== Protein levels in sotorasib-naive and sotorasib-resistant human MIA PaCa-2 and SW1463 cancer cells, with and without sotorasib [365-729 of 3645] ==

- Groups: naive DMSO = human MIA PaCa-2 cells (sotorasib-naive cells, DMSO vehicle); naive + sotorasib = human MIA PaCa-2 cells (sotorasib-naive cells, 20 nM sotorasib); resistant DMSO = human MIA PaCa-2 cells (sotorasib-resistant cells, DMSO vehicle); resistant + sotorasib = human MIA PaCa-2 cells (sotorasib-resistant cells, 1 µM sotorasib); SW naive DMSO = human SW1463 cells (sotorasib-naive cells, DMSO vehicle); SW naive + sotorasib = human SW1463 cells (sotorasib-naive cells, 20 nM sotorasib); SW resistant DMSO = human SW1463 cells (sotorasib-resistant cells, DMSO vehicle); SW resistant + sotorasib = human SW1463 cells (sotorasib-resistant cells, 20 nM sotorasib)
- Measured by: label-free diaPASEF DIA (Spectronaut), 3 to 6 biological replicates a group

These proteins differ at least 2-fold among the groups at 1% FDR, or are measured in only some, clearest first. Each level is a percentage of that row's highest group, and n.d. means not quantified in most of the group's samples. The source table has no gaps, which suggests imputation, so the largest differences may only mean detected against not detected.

gene name	name	naive DMSO	naive + sotorasib	resistant DMSO	resistant + sotorasib	SW naive DMSO	SW naive + sotorasib	SW resistant DMSO	SW resistant + sotorasib
MTAP	S-methyl-5'-thioadenosine phosphorylase	13	12	13	13	78	54	100	98
ADD3	Gamma-adducin	11	11	10	12	94	100	81	93
CRYBG1	Beta/gamma crystallin domain-containing protein 1	17	16	16	16	89	100	79	78
AOC1	Diamine oxidase [copper-containing]	12	12	11	12	79	42	82	100
GAS6	Growth arrest-specific protein 6	12	16	15	15	80	72	80	100
TPD52	Tumor protein D52	8	11	10	10	35	100	44	32
PLPP1	Phospholipid phosphatase 1	38	59	30	100	9	22	10	10
SPRY4	Protein sprouty homolog 4	81	22	100	10	10	6	10	8
ABHD14B	Putative protein-lysine deacylase ABHD14B	17	26	14	21	75	100	94	95
TRPM4	Transient receptor potential cation channel subfamily M member 4	12	13	11	15	84	44	80	100
MGAT5	Alpha-1,6-mannosylglycoprotein 6-beta-N-acetylglucosaminyltransferase A	20	16	23	23	97	70	100	96
SLC30A1	Proton-coupled zinc antiporter SLC30A1	100	81	92	88	18	19	24	21
ELOVL5	Very long chain fatty acid elongase 5	100	88	80	96	15	16	16	16
ESRP1	Epithelial splicing regulatory protein 1	24	19	22	21	100	62	91	94
EGFR	Epidermal growth factor receptor	42	53	50	100	11	14	16	15
PROM1	Prominin-1	14	8	14	11	33	100	37	36
MLPH	Melanophilin	81	18	100	19	11	13	12	11
CNTNAP1	Contactin-associated protein 1	12	32	14	100	9	11	10	10
AKR1A1	Aldo-keto reductase family 1 member A1	11	15	10	16	99	100	76	78
ALDH3B1	Aldehyde dehydrogenase family 3 member B1	8	37	9	100	8	8	8	10
PROCR	Endothelial protein C receptor	12	14	10	15	100	42	92	70
ALDOC	Fructose-bisphosphate aldolase C	13	17	11	17	89	100	79	91
BAG3	BAG family molecular chaperone regulator 3	47	90	82	100	12	13	18	12
EPCAM	Epithelial cell adhesion molecule	12	12	12	13	97	99	87	100
SKIC2	Superkiller complex protein 2	15	18	15	17	98	60	100	93
CKMT2	Creatine kinase S-type, mitochondrial	11	13	11	14	100	87	78	99
FERMT2	Fermitin family homolog 2	55	100	52	85	13	15	15	13
KCNQ1	Potassium voltage-gated channel subfamily KQT member 1	13	11	12	11	72	51	91	100
ABCC3	ATP-binding cassette sub-family C member 3	13	13	13	13	97	75	100	100
ANKRD50	Ankyrin repeat domain-containing protein 50	100	85	89	78	16	17	16	18
RILPL1	RILP-like protein 1	77	100	75	90	11	14	13	12
GPC1	Glypican-1	15	36	24	100	8	13	8	7
PARD6B	Partitioning defective 6 homolog beta	18	23	21	26	92	67	89	100
GJC1	Gap junction gamma-1 protein	94	36	100	50	8	8	7	9
VMA21	Vacuolar ATPase assembly integral membrane protein VMA21	100	71	93	72	28	6	18	15
PLIN2	Perilipin-2	44	86	35	100	9	11	14	12
HYOU1	Hypoxia up-regulated protein 1	21	16	20	21	69	100	58	65
DPF2	Zinc finger protein ubi-d4	31	18	33	18	94	100	99	91
PDLIM7	PDZ and LIM domain protein 7	100	65	97	51	16	13	25	20
SLC2A6	Solute carrier family 2, facilitated glucose transporter member 6	19	47	38	100	6	6	6	7
TUBB2B	Tubulin beta-2B chain	90	100	66	74	11	6	9	14
SLC27A3	Long-chain fatty acid transport protein 3	16	12	15	13	87	61	100	98
XDH	Xanthine dehydrogenase/oxidase	14	16	13	17	65	100	41	50
MAPK13	Mitogen-activated protein kinase 13	11	10	11	10	100	39	83	84
SCRN1	Secernin-1	28	63	24	100	6	10	8	7
SMARCA1	SWI/SNF-related matrix-associated actin-dependent regulator of chromatin subfamily A member 1	100	78	84	72	17	21	19	18
DECR1	2,4-dienoyl-CoA reductase [(3E)-enoyl-CoA-producing], mitochondrial	2	4	5	8	9	100	11	11
AHNAK	Neuroblast differentiation-associated protein AHNAK	73	53	100	62	9	14	17	12
HK1	Hexokinase-1	86	74	82	100	17	16	13	15
SLC67A1	Solute carrier family 67 member A1	15	22	15	27	100	85	63	96
GNE	Bifunctional UDP-N-acetylglucosamine 2-epimerase/N-acetylmannosamine kinase	56	100	30	32	7	8	8	7
TMPRSS2	Transmembrane protease serine 2	14	17	14	19	66	100	72	94
ISG20	Interferon-stimulated gene 20 kDa protein	14	17	14	31	100	51	84	83
AK3	GTP:AMP phosphotransferase AK3, mitochondrial	15	18	15	26	77	89	88	100
ARL6IP6	ADP ribosylation factor like GTPase 6 interacting protein 6	83	62	100	70	11	11	14	10
ARHGEF10L	Rho guanine nucleotide exchange factor 10-like protein	21	19	19	22	100	80	73	85
HMGCS2	Hydroxymethylglutaryl-CoA synthase, mitochondrial	16	13	15	16	59	54	83	100
GSDMA	Gasdermin-A	18	20	19	18	100	71	80	57
RDX	Radixin	68	87	84	100	13	18	13	13
PKP2	Plakophilin-2	14	14	16	15	100	71	79	77
CXCL16	C-X-C motif chemokine 16	11	21	10	22	59	60	100	98
PIK3R1	Phosphatidylinositol 3-kinase regulatory subunit alpha	17	19	15	22	100	52	68	86
PRR3	Proline-rich protein 3	44	37	100	55	6	7	6	6
MET	Hepatocyte growth factor receptor	13	13	14	15	73	45	79	100
MAOB	Amine oxidase [flavin-containing] B	9	7	8	7	49	16	88	100
MYPN	Myopalladin	22	51	40	100	11	14	11	12
GALNT6	Polypeptide N-acetylgalactosaminyltransferase 6	18	12	16	16	93	39	86	100
SLC39A11	Zinc transporter ZIP11	14	22	17	30	75	93	89	100
MYO5B	Unconventional myosin-Vb	13	12	13	12	69	32	90	100
CAP2	Adenylyl cyclase-associated protein 2	25	78	22	100	9	10	10	11
CHMP4C	Charged multivesicular body protein 4c	10	12	10	14	49	89	100	59
NDST1	Bifunctional heparan sulfate N-deacetylase/N-sulfotransferase 1	30	37	49	100	13	17	13	16
STXBP6	Syntaxin-binding protein 6	19	19	19	17	100	78	65	91
TESC	Calcineurin B homologous protein 3	12	19	13	20	63	48	100	67
ARF1	ADP-ribosylation factor 1	8	7	9	7	29	100	30	28
FABP6	Gastrotropin	7	6	6	7	31	100	20	17
BCL2L12	Bcl-2-like protein 12	47	37	100	69	9	10	10	9
CXADR	Coxsackievirus and adenovirus receptor	15	11	16	15	61	82	78	100
IL2RG	Cytokine receptor common subunit gamma	11	17	10	17	40	38	53	100
CHMP4B	Charged multivesicular body protein 4b	5	7	5	8	15	100	23	17
ERAP1	Endoplasmic reticulum aminopeptidase 1	17	27	20	41	100	83	72	90
MYADM	Myeloid-associated differentiation marker	93	38	100	67	5	8	6	6
IRS2	Insulin receptor substrate 2	18	17	23	19	71	56	100	71
VSNL1	Visinin-like protein 1	15	17	15	18	57	33	100	65
CNN3	Calponin-3	16	19	15	20	100	76	92	89
PFN2	Profilin-2	80	100	78	100	13	18	10	11
GALNT7	N-acetylgalactosaminyltransferase 7	19	15	22	27	93	58	96	100
BNIP3L	BCL2/adenovirus E1B 19 kDa protein-interacting protein 3-like	22	63	24	100	8	15	10	9
MYO7B	Unconventional myosin-VIIb	13	15	13	15	81	49	100	90
CNPY4	Protein canopy homolog 4	13	39	27	100	8	35	7	6
TSTD1	Thiosulfate:glutathione sulfurtransferase	9	9	8	11	36	100	43	55
ADAP1	Arf-GAP with dual PH domain-containing protein 1	11	11	10	10	87	28	80	100
FABP1	Fatty acid-binding protein, liver	5	5	6	5	18	100	19	17
GPAT3	Glycerol-3-phosphate acyltransferase 3	100	53	86	53	17	10	14	15
SNRPB	Small nuclear ribonucleoprotein-associated proteins B and B'	100	38	54	7	4	6	4	4
DGLUCY	D-glutamate cyclase, mitochondrial	16	19	16	18	100	84	96	100
KBTBD11	Kelch repeat and BTB domain-containing protein 11	16	19	16	21	92	81	87	100
UGT1A1	UDP-glucuronosyltransferase 1A1	13	15	12	14	100	56	79	83
ACTG1	Actin, cytoplasmic 2	83	66	63	100	8	12	14	9
SLC3A1	Amino acid transporter heavy chain SLC3A1	15	14	14	15	74	100	61	95
SQLE	Squalene monooxygenase	13	14	14	15	61	36	100	98
LRCH1	Leucine-rich repeat and calponin homology domain-containing protein 1	17	20	20	16	100	57	97	96
UGT1A10	UDP-glucuronosyltransferase 1A10	15	16	13	15	100	46	48	75
TKFC	Triokinase/FMN cyclase	13	23	12	21	66	100	59	57
TK2	Thymidine kinase 2, mitochondrial	60	100	76	75	9	12	10	13
SLC38A2	Sodium-coupled neutral amino acid symporter 2	100	58	74	65	18	14	15	18
STMN3	Stathmin-3	100	25	95	10	10	8	32	20
L3HYPDH	Trans-3-hydroxy-L-proline dehydratase	43	63	62	100	11	20	15	12
GALNT12	Polypeptide N-acetylgalactosaminyltransferase 12	13	16	13	16	69	48	76	100
EPHB2	Ephrin type-B receptor 2	19	16	18	16	93	92	100	80
NAT14	Probable N-acetyltransferase 14	45	100	46	79	6	11	8	8
PUS7L	Pseudouridylate synthase PUS7L	20	15	16	14	100	36	86	70
FUT4	Alpha-(1,3)-fucosyltransferase 4	22	16	22	16	100	51	74	86
RIPK2	Receptor-interacting serine/threonine-protein kinase 2	15	17	15	18	74	38	100	86
PLCB3	1-phosphatidylinositol 4,5-bisphosphate phosphodiesterase beta-3	13	17	15	16	54	100	45	44
RBCK1	RanBP-type and C3HC4-type zinc finger-containing protein 1	12	14	11	17	100	63	77	63
TMT1A	Thiol S-methyltransferase TMT1A	8	8	8	8	30	100	21	43
SCIN	Scinderin	13	12	12	13	74	100	38	37
BCL2L14	Apoptosis facilitator Bcl-2-like protein 14	13	17	12	16	100	42	67	83
CASK	Calcium/calmodulin dependent serine protein kinase	22	26	25	33	95	92	89	100
CYB561A3	Lysosomal membrane ascorbate-dependent ferrireductase CYB561A3	56	67	100	86	8	9	8	5
GALE	UDP-glucose 4-epimerase	15	22	14	18	100	75	71	88
TM4SF18	Transmembrane 4 L6 family member 18	100	15	44	19	7	8	7	6
ANKRD22	Ankyrin repeat domain-containing protein 22	17	18	16	20	69	67	87	100
SCAMP4	Secretory carrier-associated membrane protein 4	100	70	89	75	9	6	26	28
MYO1D	Unconventional myosin-Id	14	13	13	14	92	51	99	100
RRAS2	Ras-related protein R-Ras2	52	44	62	100	15	17	16	18
ALDH1B1	Aldehyde dehydrogenase X, mitochondrial	21	16	19	17	79	100	77	86
CALD1	Caldesmon	58	100	75	90	14	19	16	13
KANK2	KN motif and ankyrin repeat domain-containing protein 2	27	95	46	100	12	12	12	12
HGD	Homogentisate 1,2-dioxygenase	13	12	13	12	100	42	37	45
PIGO	GPI ethanolamine phosphate transferase 3, catalytic subunit	13	13	12	14	80	42	88	100
CTNNAL1	Alpha-catulin	64	60	74	100	21	17	29	27
CASP6	Caspase-6	16	24	16	22	88	84	100	95
ACOX2	Peroxisomal acyl-coenzyme A oxidase 2	15	15	16	16	78	57	74	100
SYK	Tyrosine-protein kinase SYK	16	14	15	15	91	41	76	100
B2M	Beta-2-microglobulin	13	26	26	43	51	73	100	66
LIMK2	LIM domain kinase 2	13	15	15	15	100	42	56	87
ERAP2	Endoplasmic reticulum aminopeptidase 2	18	43	20	57	100	82	77	93
ENG	Endoglin	100	53	82	61	8	13	9	10
AP1G2	AP-1 complex subunit gamma-like 2	23	22	22	21	98	84	96	100
TMEM237	Transmembrane protein 237	69	76	91	100	14	17	18	15
MYORG	Myogenesis-regulating glycosidase	18	19	17	17	100	60	93	100
SORT1	Sortilin	18	16	15	20	100	91	73	81
HSD17B4	Peroxisomal multifunctional enzyme type 2	19	25	22	35	100	95	80	93
PIEZO1	Piezo-type mechanosensitive ion channel component 1	25	56	36	100	12	13	17	18
CYP27C1	Cytochrome P450 27C1	80	92	89	100	11	14	11	11
HNF1A	Hepatocyte nuclear factor 1-alpha	17	20	17	18	100	100	98	88
ADARB1	Double-stranded RNA-specific editase 1	82	67	88	100	11	14	14	16
P3H4	Endoplasmic reticulum protein SC65	90	76	92	100	9	7	9	10
MKI67	Proliferation marker protein Ki-67	70	25	100	19	16	15	18	14
GPD1L	Glycerol-3-phosphate dehydrogenase 1-like protein	19	26	15	27	75	80	100	88
CIB1	Calcium and integrin-binding protein 1	18	16	17	16	94	72	100	98
TRIM16	Tripartite motif-containing protein 16	21	23	18	31	100	54	94	85
FGFR4	Fibroblast growth factor receptor 4	14	19	13	18	95	39	66	100
LRRC1	Leucine-rich repeat-containing protein 1	14	15	14	17	86	80	84	100
MAPKAPK3	MAP kinase-activated protein kinase 3	15	22	16	21	75	44	86	100
PKIB	cAMP-dependent protein kinase inhibitor beta	7	9	6	9	9	8	100	30
AMOTL2	Angiomotin-like protein 2	75	31	100	34	16	18	16	15
SEC14L1	SEC14-like protein 1	100	56	87	28	15	13	11	14
MCM4	DNA replication licensing factor MCM4	100	64	93	53	30	24	26	27
KRT19	Keratin, type I cytoskeletal 19	11	8	6	7	35	100	47	48
PRELID1	PRELI domain-containing protein 1, mitochondrial	27	13	25	14	100	52	95	82
AXL	Tyrosine-protein kinase receptor UFO	90	33	100	34	13	17	17	11
ALDH3A1	Aldehyde dehydrogenase, dimeric NADP-preferring	13	11	13	12	100	81	49	37
AHR	Aryl hydrocarbon receptor	16	14	15	16	83	35	100	73
TPRG1L	Tumor protein p63-regulated gene 1-like protein	20	34	20	41	100	90	87	99
AGRN	Agrin	18	28	19	48	70	66	92	100
MSI1	RNA-binding protein Musashi homolog 1	12	10	12	10	100	58	37	49
ITGB4	Integrin beta-4	26	18	24	20	73	69	100	95
RAP2B	Ras-related protein Rap-2b	100	48	73	46	13	11	12	15
CKB	Creatine kinase B-type	13	15	12	14	39	36	83	100
YOD1	Ubiquitin thioesterase OTU1	6	9	6	13	47	100	51	35
LMAN2L	VIP36-like protein	53	69	74	100	20	17	18	24
GLB1L2	Beta-galactosidase-1-like protein 2	18	14	16	15	94	38	100	97
DENND4C	DENN domain-containing protein 4C	21	29	22	29	95	96	88	100
HID1	Protein HID1	22	18	20	20	100	65	60	94
RABGGTA	Geranylgeranyl transferase type-2 subunit alpha	22	30	18	23	95	81	94	100
S100A14	Protein S100-A14	12	11	13	12	51	31	100	68
GLRX	Glutaredoxin-1	5	5	5	9	58	87	100	62
P4HTM	Transmembrane prolyl 4-hydroxylase	15	14	14	22	83	41	100	90
PHF23	PHD finger protein 23	78	58	100	66	10	14	12	8
MCM7	DNA replication licensing factor MCM7	100	63	95	52	27	25	23	24
SKIC3	Superkiller complex protein 3	17	19	17	19	94	60	100	85
CDS1	Phosphatidate cytidylyltransferase 1	11	17	10	17	89	46	86	100
SLC35C1	GDP-fucose transporter 1	10	12	11	17	90	32	100	94
PBLD	Phenazine biosynthesis-like domain-containing protein	11	40	13	61	72	100	55	76
PARP4	Protein mono-ADP-ribosyltransferase PARP4	18	21	17	23	75	61	100	96
GDF15	Growth/differentiation factor 15	7	7	8	8	39	27	99	100
COG2	Conserved oligomeric Golgi complex subunit 2	23	27	23	28	100	71	87	78
POM121	Nuclear envelope pore membrane protein POM 121	92	65	100	65	11	12	13	13
IL33	Interleukin-33	11	19	10	18	100	24	44	53
AGR3	Anterior gradient protein 3	15	11	14	13	100	73	36	37
TRIP12	E3 ubiquitin-protein ligase	100	47	87	50	25	22	24	23
GMPPB	Mannose-1-phosphate guanylyltransferase catalytic subunit beta	18	24	17	23	78	100	85	82
SLC25A30	Kidney mitochondrial carrier protein 1	50	58	83	100	11	9	13	21
GOLGA7B	Golgin subfamily A member 7B	15	19	13	18	52	63	57	100
ATP1A1	Sodium/potassium-transporting ATPase subunit alpha-1	30	22	21	19	82	100	76	84
TOR1B	Torsin-1B	97	87	98	100	22	21	21	25
ASRGL1	Isoaspartyl peptidase/L-asparaginase	12	12	10	10	46	100	48	44
EMD	Emerin	100	65	99	87	18	18	18	17
NDRG2	Protein NDRG2	13	25	14	24	96	100	76	78
PLEKHF2	Pleckstrin homology domain-containing family F member 2	18	18	16	22	89	71	80	100
PCBD1	Pterin-4-alpha-carbinolamine dehydratase	3	4	3	4	7	100	11	7
RAB6B	Ras-related protein Rab-6B	17	38	25	100	8	7	9	9
SORBS3	Vinexin	83	62	100	46	16	19	16	15
PDZK1	Na(+)/H(+) exchange regulatory cofactor NHE-RF3	17	19	16	19	39	100	75	73
NFIC	Nuclear factor 1 C-type	100	55	92	46	18	22	23	20
MMACHC	Cyanocobalamin reductase / alkylcobalamin dealkylase	82	100	68	58	30	16	26	25
CYP2U1	Cytochrome P450 2U1	12	39	16	100	9	10	9	9
CHCHD7	Coiled-coil-helix-coiled-coil-helix domain-containing protein 7	14	8	13	10	27	92	100	67
BCL2L13	Bcl-2-like protein 13	64	65	57	100	13	15	14	13
FAM241B	Protein FAM241B	45	54	48	100	21	8	11	15
CCNQ	Cyclin-Q	83	67	100	83	10	12	9	11
TPPP3	Tubulin polymerization-promoting protein family member 3	8	10	7	11	41	100	43	24
CANT1	Soluble calcium-activated nucleotidase 1	28	23	32	25	100	95	81	82
P3H3	Prolyl 3-hydroxylase 3	98	60	100	78	11	9	9	10
P4HA2	Prolyl 4-hydroxylase subunit alpha-2	34	45	43	100	17	20	20	19
IAH1	Isoamyl acetate-hydrolyzing esterase 1 homolog	5	9	4	9	16	100	16	19
KCTD2	BTB/POZ domain-containing protein KCTD2	44	69	54	100	13	10	14	14
NXN	Nucleoredoxin	32	84	41	100	10	10	11	11
ALG5	Dolichyl-phosphate beta-glucosyltransferase	22	17	19	20	60	71	57	100
ZMYM3	Zinc finger MYM-type protein 3	61	100	46	89	20	18	17	19
ADCK5	Uncharacterized aarF domain-containing protein kinase 5	15	16	15	15	100	57	80	92
EHD2	EH domain-containing protein 2	21	61	22	100	10	11	10	11
EPS8L3	Epidermal growth factor receptor kinase substrate 8-like protein 3	25	25	24	26	100	85	84	99
GGCX	Vitamin K-dependent gamma-carboxylase	63	63	77	100	19	16	18	21
TMEM65	Transmembrane protein 65	12	19	12	30	100	32	69	97
SUN1	SUN domain-containing protein 1	100	68	95	94	17	16	18	19
UTRN	Utrophin	25	38	41	100	13	18	16	13
IL18	Interleukin-18	12	11	12	12	29	45	96	100
COL1A2	Collagen alpha-2(I) chain	19	53	23	100	17	22	16	13
UBE2S	Ubiquitin-conjugating enzyme E2 S	98	20	100	15	23	13	22	20
IDH2	Isocitrate dehydrogenase [NADP], mitochondrial	19	25	23	35	95	86	75	100
TUBB3	Tubulin beta-3 chain	81	78	73	100	13	15	16	16
FKBP14	Peptidyl-prolyl cis-trans isomerase FKBP14	51	69	100	78	16	18	17	15
APOBEC3C	DNA dC->dU-editing enzyme APOBEC-3C	46	100	30	74	12	12	14	15
UBR7	Putative E3 ubiquitin-protein ligase UBR7	20	22	17	16	77	100	62	63
ABLIM1	Actin-binding LIM protein 1	18	16	18	17	55	43	100	77
GBA2	Non-lysosomal glucosylceramidase	24	19	22	18	95	80	74	100
MPP2	MAGUK p55 subfamily member 2	82	99	100	39	14	23	16	13
DENND5A	DENN domain-containing protein 5A	34	100	62	94	13	12	11	13
TPP2	Tripeptidyl-peptidase 2	23	25	19	23	100	93	96	99
SLC1A4	Neutral amino acid transporter A	22	16	27	24	100	61	67	87
CEP170	Centrosomal protein of 170 kDa	86	70	100	57	18	21	21	16
GSDMB	Gasdermin-B	21	17	21	17	79	84	59	100
FBXO17	F-box only protein 17	75	88	58	100	17	21	18	18
IRF6	Interferon regulatory factor 6	18	18	19	19	100	90	54	58
PRR11	Proline-rich protein 11	76	26	100	13	12	9	12	13
LPXN	Leupaxin	100	54	57	42	15	12	13	9
DXO	Decapping and exoribonuclease protein	5	7	6	6	27	100	23	23
ANO9	Anoctamin-9	15	13	17	12	80	40	63	100
EPHA2	Ephrin type-A receptor 2	100	30	92	21	15	12	22	23
MGAM2	Probable maltase-glucoamylase 2	22	17	22	19	55	100	51	58
SLC27A2	Long-chain fatty acid transport protein 2	18	19	18	20	81	51	78	100
ITPKA	Inositol-trisphosphate 3-kinase A	19	18	19	20	72	34	100	100
TRIM65	E3 ubiquitin-protein ligase TRIM65	28	24	31	18	91	54	100	83
PDK3	[Pyruvate dehydrogenase (acetyl-transferring)] kinase isozyme 3, mitochondrial	22	31	27	44	92	86	92	100
ARSA	Arylsulfatase A	2	5	4	10	6	100	11	7
RTL8C	Retrotransposon Gag-like protein 8C	44	78	47	100	19	17	17	13
BRI3BP	BRI3-binding protein	23	17	27	19	89	100	95	99
SEPHS2	Selenide, water dikinase 2	11	18	12	17	40	100	39	40
UFM1	Ubiquitin-fold modifier 1	11	17	13	21	48	100	95	48
ZNF280C	Zinc finger protein 280C	99	87	100	55	17	18	15	16
ITPK1	Inositol-tetrakisphosphate 1-kinase	19	29	17	22	100	63	79	79
PLEKHA6	Pleckstrin homology domain-containing family A member 6	22	19	21	19	85	55	100	72
TMEM256	Transmembrane protein 256	37	63	55	100	13	13	14	11
PGM2	Phosphopentomutase	12	15	11	16	61	100	49	61
ASCL2	Achaete-scute homolog 2	22	14	21	15	100	74	81	80
PCTP	Phosphatidylcholine transfer protein	12	24	13	27	100	73	66	90
MATN2	Matrilin-2	18	17	19	100	14	15	15	13
LGALS9	Galectin-9	17	18	17	18	56	65	100	99
PPL	Periplakin	19	14	19	16	31	52	100	84
FNDC3B	Fibronectin type III domain-containing protein 3B	48	48	60	100	18	17	16	16
DHRS1	Dehydrogenase/reductase SDR family member 1	16	53	20	81	81	88	100	98
WLS	Protein wntless homolog	12	13	16	18	62	57	99	100
GGACT	Gamma-glutamylaminecyclotransferase	10	23	9	19	57	54	100	94
PPIC	Peptidyl-prolyl cis-trans isomerase C	13	22	18	41	51	100	57	64
PAN2	PAN2-PAN3 deadenylation complex catalytic subunit PAN2	22	30	20	32	100	58	76	99
ASPHD1	Aspartate beta-hydroxylase domain-containing protein 1	100	70	96	82	13	20	14	12
ABCD1	ATP-binding cassette sub-family D member 1	19	68	41	100	21	18	16	22
CIT	Citron Rho-interacting kinase	83	50	100	45	21	19	24	24
ARHGAP27	Rho GTPase-activating protein 27	22	22	18	27	100	63	100	94
IGSF8	Immunoglobulin superfamily member 8	14	13	17	16	66	75	81	100
ERO1B	ERO1-like protein beta	15	29	16	100	16	18	16	11
CYP4F3	Cytochrome P450 4F3	17	22	17	21	75	49	100	90
NECTIN1	Nectin-1	6	7	7	7	20	100	9	13
HMGCL	Hydroxymethylglutaryl-CoA lyase, mitochondrial	6	13	8	22	15	100	17	22
ZNF428	Zinc finger protein 428	70	88	52	93	5	100	11	13
PHETA1	Sesquipedalian-1	9	12	10	7	95	73	100	96
KIF20A	Kinesin-like protein KIF20A	64	30	100	32	16	15	16	15
ARHGAP18	Rho GTPase-activating protein 18	24	39	18	30	74	82	83	100
ARMCX3	Armadillo repeat-containing X-linked protein 3	44	52	40	100	19	18	16	21
CPD	Carboxypeptidase D	25	23	28	29	81	100	77	76
PCDHGC3	Protocadherin gamma-C3	81	100	85	97	18	18	16	16
PTGFRN	Prostaglandin F2 receptor negative regulator	23	22	22	23	100	73	83	90
ANKS4B	Ankyrin repeat and SAM domain-containing protein 4B	16	13	16	15	42	100	46	46
NUDT15	Nucleotide triphosphate diphosphatase NUDT15	21	19	18	15	100	31	80	77
KCNN4	Intermediate conductance calcium-activated potassium channel protein 4	100	30	77	18	11	15	12	11
KIAA0319L	Dyslexia-associated protein KIAA0319-like protein	20	25	23	27	79	100	71	79
RTL8A	Retrotransposon Gag-like protein 8A	52	68	62	100	16	10	9	16
LMTK2	Serine/threonine-protein kinase LMTK2	31	21	27	21	83	100	92	84
CGN	Cingulin	18	20	19	21	65	100	84	75
WWTR1	WW domain-containing transcription regulator protein 1	100	61	98	37	14	14	14	14
TUBAL3	Tubulin alpha chain-like 3	20	21	22	20	89	55	100	95
MFSD3	Major facilitator superfamily domain-containing protein 3	9	20	10	17	40	37	74	100
MCM5	DNA replication licensing factor MCM5	100	76	92	57	32	28	26	30
PLEKHA5	Pleckstrin homology domain-containing family A member 5	27	25	27	24	89	98	100	99
GCH1	GTP cyclohydrolase 1	15	12	16	13	98	47	100	74
NOX1	NADPH oxidase 1	13	16	13	16	100	31	35	38
PATJ	InaD-like protein	21	30	19	34	84	81	97	100
OAS3	2'-5'-oligoadenylate synthase 3	11	12	12	13	27	22	35	100
SERINC5	Serine incorporator 5	21	14	23	18	63	84	59	100
PICK1	PRKCA-binding protein	16	21	16	22	63	54	69	100
IFNGR1	Interferon gamma receptor 1	17	19	15	26	59	71	86	100
TGFBR3	Transforming growth factor beta receptor type 3	29	49	46	100	12	16	13	14
FABP2	Fatty acid-binding protein, intestinal	8	7	8	8	18	100	16	13
CYP27A1	Sterol 26-hydroxylase, mitochondrial	21	16	21	16	99	91	93	100
CCDC102A	Coiled-coil domain-containing protein 102A	47	100	78	90	12	15	13	12
UHRF1	E3 ubiquitin-protein ligase UHRF1	88	27	100	20	13	11	14	13
CDCA8	Borealin	100	23	79	16	19	10	16	20
BAK1	Bcl-2 homologous antagonist/killer	63	65	55	100	18	15	16	14
MAGED1	Melanoma-associated antigen D1	22	59	29	100	16	17	16	13
CPPED1	Serine/threonine-protein phosphatase CPPED1	22	19	23	22	73	70	100	75
CDCA7	Cell division cycle-associated protein 7	100	19	84	15	30	22	20	24
ANLN	Anillin	75	30	100	28	16	16	19	16
MCM2	DNA replication licensing factor MCM2	100	62	90	52	32	28	27	28
NUDT14	Uridine diphosphate glucose pyrophosphatase NUDT14	13	41	15	33	100	79	84	87
GMPR2	GMP reductase 2	12	23	13	17	51	100	63	60
PLEKHA1	Pleckstrin homology domain-containing family A member 1	18	21	18	23	99	51	90	100
SH3YL1	SH3 domain-containing YSC84-like protein 1	13	11	11	11	91	28	98	100
HDDC3	Guanosine-3',5'-bis(diphosphate) 3'-pyrophosphohydrolase MESH1	21	30	18	25	90	81	92	100
MVP	Major vault protein	13	37	14	53	73	82	98	100
GMPPA	Mannose-1-phosphate guanylyltransferase regulatory subunit alpha	22	29	24	33	100	98	85	96
ATP8B1	Phospholipid-transporting ATPase IC	23	21	25	20	100	72	77	95
TNIK	TRAF2 and NCK-interacting protein kinase	26	28	26	31	100	96	82	84
PTPRK	Receptor-type tyrosine-protein phosphatase kappa	26	23	24	24	84	100	72	89
POMK	Protein O-mannose kinase	99	94	100	79	24	20	26	23
VPS13A	Intermembrane lipid transfer protein VPS13A	26	20	27	21	90	57	95	100
SPTBN2	Spectrin beta chain, non-erythrocytic 2	24	28	24	27	79	56	92	100
TBC1D2	TBC1 domain family member 2A	62	95	81	100	20	21	21	20
NMNAT3	Nicotinamide/nicotinic acid mononucleotide adenylyltransferase 3	14	16	15	18	69	55	55	100
BDH2	Dehydrogenase/reductase SDR family member 6	15	46	12	30	57	100	52	71
GOT1	Aspartate aminotransferase, cytoplasmic	4	5	4	6	11	100	10	11
SHTN1	Shootin-1	22	33	23	46	92	89	100	84
CA9	Carbonic anhydrase 9	10	11	11	12	100	55	65	82
TYMS	Thymidylate synthase	95	28	100	21	12	10	12	12
MGST3	Glutathione S-transferase 3, mitochondrial	22	34	23	53	99	100	88	93
SULT2B1	Sulfotransferase 2B1	14	16	15	15	63	47	57	100
MYO1B	Unconventional myosin-Ib	15	15	17	16	95	48	100	98
ATXN1L	Ataxin-1-like	78	73	83	100	22	16	24	26
LXN	Latexin	24	21	21	20	85	100	63	80
STOM	Stomatin	100	63	59	65	7	6	5	6
EML2	Echinoderm microtubule-associated protein-like 2	16	22	16	25	94	78	100	94
MCL1	Induced myeloid leukemia cell differentiation protein Mcl-1	81	86	90	100	16	20	16	18
IDH1	Isocitrate dehydrogenase [NADP] cytoplasmic	21	38	17	35	100	86	56	84
ABHD2	Monoacylglycerol lipase ABHD2	16	17	16	18	82	42	60	100
MYO6	Unconventional myosin-VI	12	16	13	20	84	59	80	100
TGFBR2	TGF-beta receptor type-2	21	16	22	19	49	33	64	100
APEH	Acylamino-acid-releasing enzyme	20	26	19	26	83	100	86	88
CTSC	Dipeptidyl peptidase 1	30	22	17	18	90	100	76	74
RANBP6	Ran-binding protein 6	100	77	87	80	24	26	24	24
PDXDC1	Pyridoxal-dependent decarboxylase domain-containing protein 1	20	29	22	39	96	97	100	91
PKP3	Plakophilin-3	28	24	23	31	90	72	94	100
TPST1	Protein-tyrosine sulfotransferase 1	25	58	38	100	10	11	9	11